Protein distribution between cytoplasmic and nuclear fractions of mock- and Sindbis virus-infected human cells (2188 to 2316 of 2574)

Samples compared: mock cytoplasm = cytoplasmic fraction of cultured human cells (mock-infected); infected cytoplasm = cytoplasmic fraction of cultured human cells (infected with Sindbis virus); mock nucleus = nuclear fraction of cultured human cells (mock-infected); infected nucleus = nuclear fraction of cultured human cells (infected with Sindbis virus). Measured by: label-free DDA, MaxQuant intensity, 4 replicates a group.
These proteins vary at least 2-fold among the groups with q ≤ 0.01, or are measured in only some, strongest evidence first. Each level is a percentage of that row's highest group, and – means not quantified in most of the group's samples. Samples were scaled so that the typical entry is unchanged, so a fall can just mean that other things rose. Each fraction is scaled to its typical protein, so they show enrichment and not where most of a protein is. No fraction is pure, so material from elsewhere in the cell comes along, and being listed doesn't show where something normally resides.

Gene,Name,mock cytoplasm,infected cytoplasm,mock nucleus,infected nucleus
CDK1,Cyclin-dependent kinase 1,100,71,44,39
ANKRD17,Ankyrin repeat domain-containing protein 17,60,100,17,–
ASCC2,Activating signal cointegrator 1 complex subunit 2,27,31,67,100
P3H1,Prolyl 3-hydroxylase 1,47,30,100,59
GHITM,Growth hormone-inducible transmembrane protein,73,43,100,14
YWHAZ,14-3-3 protein zeta/delta,84,100,39,57
TIMM13,Mitochondrial import inner membrane translocase subunit Tim13,59,39,100,41
EEF1E1,Eukaryotic translation elongation factor 1 epsilon-1,79,100,30,38
PDIA5,Protein disulfide-isomerase A5,29,40,100,73
FAHD1,"Oxaloacetate tautomerase FAHD1, mitochondrial",70,100,42,24
ERP44,Endoplasmic reticulum resident protein 44,79,100,28,29
YME1L1,ATP-dependent zinc metalloprotease YME1L1,39,29,100,40
RPL34,Large ribosomal subunit protein eL34,37,55,72,100
SDF2L1,Stromal cell-derived factor 2-like protein 1,100,73,27,30
DNAJC19,Mitochondrial import inner membrane translocase subunit TIM14,100,99,28,–
ATP6AP2,Renin receptor,100,20,–,–
MSN,Moesin,100,99,38,52
UQCRC1,"Cytochrome b-c1 complex subunit 1, mitochondrial",81,63,100,18
NDUFB9,NADH dehydrogenase [ubiquinone] 1 beta subcomplex subunit 9,43,30,100,27
LSM14A,Protein LSM14 homolog A,88,100,39,61
TOMM40,Mitochondrial import receptor subunit TOM40 homolog,29,51,100,59
ATP5F1D,"ATP synthase F(1) complex subunit delta, mitochondrial",100,93,30,–
OCRL,Inositol polyphosphate 5-phosphatase OCRL,100,98,30,–
HAGH,"Hydroxyacylglutathione hydrolase, mitochondrial",100,96,27,26
COX15,Heme A synthase COX15,26,23,100,–
STUB1,E3 ubiquitin-protein ligase CHIP,100,95,41,46
PDCD6,Programmed cell death protein 6,61,70,100,32
PTRHD1,Putative peptidyl-tRNA hydrolase PTRHD1,18,100,–,–
RPL35A,Large ribosomal subunit protein eL33,31,45,87,100
EVPL,Envoplakin,77,84,33,100
PPP2CA/PPP2CB,Serine/threonine-protein phosphatase 2A catalytic subunit alpha isoform,94,100,56,32
ETF1,Eukaryotic peptide chain release factor subunit 1,80,100,49,45
CLPTM1,Putative lipid scramblase CLPTM1,100,90,16,–
ORC3,Origin recognition complex subunit 3,37,25,100,92
ATP5F1EP2/ATP5F1E,"ATP synthase subunit epsilon-like protein, mitochondrial",100,91,28,24
RPL28,Large ribosomal subunit protein eL28,35,45,70,100
RPS21,Small ribosomal subunit protein eS21,41,48,94,100
IQGAP1,Ras GTPase-activating-like protein IQGAP1,84,100,41,71
FAR1,Fatty acyl-CoA reductase 1,100,15,47,–
UPF1,Regulator of nonsense transcripts 1,43,56,50,100
PTP4A2/PTP4A1,Protein tyrosine phosphatase type IVA 2,94,100,25,25
STT3B,Dolichyl-diphosphooligosaccharide--protein glycosyltransferase subunit STT3B,92,100,37,52
GTF2F1,General transcription factor IIF subunit 1,100,89,41,35
CAMK2G,Calcium/calmodulin-dependent protein kinase type II subunit gamma,22,37,67,100
GAMT,Guanidinoacetate N-methyltransferase,100,38,–,–
CYFIP2,Cytoplasmic FMR1-interacting protein 2,100,91,36,21
COPS3,COP9 signalosome complex subunit 3,100,99,40,29
MSH3,DNA mismatch repair protein Msh3,28,47,48,100
B2M,Beta-2-microglobulin,100,34,30,–
ATAD5,ATPase family AAA domain-containing protein 5,–,–,100,33
PAK4,Serine/threonine-protein kinase PAK 4,100,87,18,36
MRPS5,Small ribosomal subunit protein uS5m,100,89,31,40
CKS2,Cyclin-dependent kinases regulatory subunit 2,100,37,–,–
DNMT3B,DNA (cytosine-5)-methyltransferase 3B,–,–,100,27
ARF5,ADP-ribosylation factor 5,97,100,29,–
GNA13,Guanine nucleotide-binding protein subunit alpha-13,37,22,100,46
KHSRP,Far upstream element-binding protein 2,50,59,100,39
PYCR1,"Pyrroline-5-carboxylate reductase 1, mitochondrial",36,31,100,91
ATF7IP,Activating transcription factor 7-interacting protein 1,100,27,72,–
SETD3,Actin-histidine N-methyltransferase,47,100,47,17
KNTC1,Kinetochore-associated protein 1,52,100,–,25
COL6A1,Collagen alpha-1(VI) chain,100,28,37,–
TXLNG,Gamma-taxilin,100,94,40,26
MAP3K14,Mitogen-activated protein kinase kinase kinase 14,89,100,16,–
GMFB,Glia maturation factor beta,83,100,30,28
NUCB2,Nucleobindin-2,100,94,–,28
MKRN2,E3 ubiquitin-protein ligase makorin-2,26,37,90,100
DAP3,Small ribosomal subunit protein mS29,99,100,93,33
EMC2,ER membrane protein complex subunit 2,98,100,71,34
SYPL1,Synaptophysin-like protein 1,75,100,28,49
STXBP3,Syntaxin-binding protein 3,100,77,21,28
ACTN1,Alpha-actinin-1,79,85,42,100
CMBL,Carboxymethylenebutenolidase homolog,72,100,–,22
DTD1,D-aminoacyl-tRNA deacylase 1,100,97,58,35
RO60,RNA-binding protein RO60,100,92,26,21
PPFIBP1,Liprin-beta-1,35,28,99,100
IRF2BP2,Interferon regulatory factor 2-binding protein 2,100,58,23,–
EIF3H,Eukaryotic translation initiation factor 3 subunit H,36,45,42,100
POLR3C,DNA-directed RNA polymerase III subunit RPC3,100,85,33,33
SFXN1,Sideroflexin-1,100,95,51,27
UTRN,Utrophin,25,27,100,68
SLC25A1,"Tricarboxylate transport protein, mitochondrial",79,84,100,21
GRHPR,Glyoxylate reductase/hydroxypyruvate reductase,100,97,20,–
XPO1,Exportin-1,86,100,33,55
TMEM14C,Transmembrane protein 14C,28,22,100,61
RPL18,Large ribosomal subunit protein eL18,39,52,76,100
EFHD1,EF-hand domain-containing protein D1,100,55,41,21
DLST,"Dihydrolipoyllysine-residue succinyltransferase component of 2-oxoglutarate dehydrogenase complex, mitochondrial",89,100,65,38
UQCRB,Cytochrome b-c1 complex subunit 7,96,80,100,22
DHX38,Pre-mRNA-splicing factor ATP-dependent RNA helicase PRP16,39,35,67,100
DCTN3,Dynactin subunit 3,94,100,–,20
EIF3L,Eukaryotic translation initiation factor 3 subunit L,43,53,52,100
GIT1,ARF GTPase-activating protein GIT1,88,100,22,–
LLGL1,Lethal(2) giant larvae protein homolog 1,96,100,35,62
PDAP1,28 kDa heat- and acid-stable phosphoprotein,73,78,42,100
SLIRP,"SRA stem-loop-interacting RNA-binding protein, mitochondrial",100,85,41,35
RPL32,Large ribosomal subunit protein eL32,42,61,100,95
NDUFAF4,NADH dehydrogenase [ubiquinone] 1 alpha subcomplex assembly factor 4,97,100,70,26
FLNA,Filamin-A,74,89,49,100
NDUFAB1,"Acyl carrier protein, mitochondrial",99,64,100,28
SURF2,Surfeit locus protein 2,72,100,29,36
MRPS31,Small ribosomal subunit protein mS31,93,100,55,28
SLC39A14,Metal cation symporter ZIP14,100,96,35,23
LRWD1,Leucine-rich repeat and WD repeat-containing protein 1,33,29,79,100
ATP6V1B2,"V-type proton ATPase subunit B, brain isoform",30,31,51,100
SCD,Stearoyl-CoA desaturase,100,–,33,–
FBXO22,F-box only protein 22,100,30,–,–
SGPL1,Sphingosine-1-phosphate lyase 1,33,100,83,88
PLS1,Plastin-1,84,100,–,23
TCEA1,Transcription elongation factor A protein 1,100,95,100,29
PITPNA,Phosphatidylinositol transfer protein alpha isoform,93,100,50,37
PRKAA1,5'-AMP-activated protein kinase catalytic subunit alpha-1,88,100,55,22
RPL26,Large ribosomal subunit protein uL24,36,44,83,100
GRSF1,G-rich sequence factor 1,47,44,100,43
AP2A1,AP-2 complex subunit alpha-1,38,46,100,89
AIFM1,"Apoptosis-inducing factor 1, mitochondrial",100,97,35,42
PPP2R5A,Serine/threonine-protein phosphatase 2A 56 kDa regulatory subunit alpha isoform,100,81,19,–
RPP38,Ribonuclease P protein subunit p38,23,96,100,50
APLP2,Amyloid beta precursor like protein 2,100,–,25,–
RDX,Radixin,95,100,46,42
SND1,Staphylococcal nuclease domain-containing protein 1,44,57,100,67
NDUFV3,"NADH dehydrogenase [ubiquinone] flavoprotein 3, mitochondrial",100,73,68,29
RECQL,ATP-dependent DNA helicase Q1,68,100,37,23
MT-CO2,Cytochrome c oxidase subunit 2,35,44,100,54
RPL4,Large ribosomal subunit protein uL4,42,60,83,100
NACA,Nascent polypeptide-associated complex subunit alpha,100,93,74,36
MRPS7,Small ribosomal subunit protein uS7m,100,57,74,28
USP3,Ubiquitin carboxyl-terminal hydrolase 3,67,20,100,–
AUP1,Lipid droplet-regulating VLDL assembly factor AUP1,78,66,23,100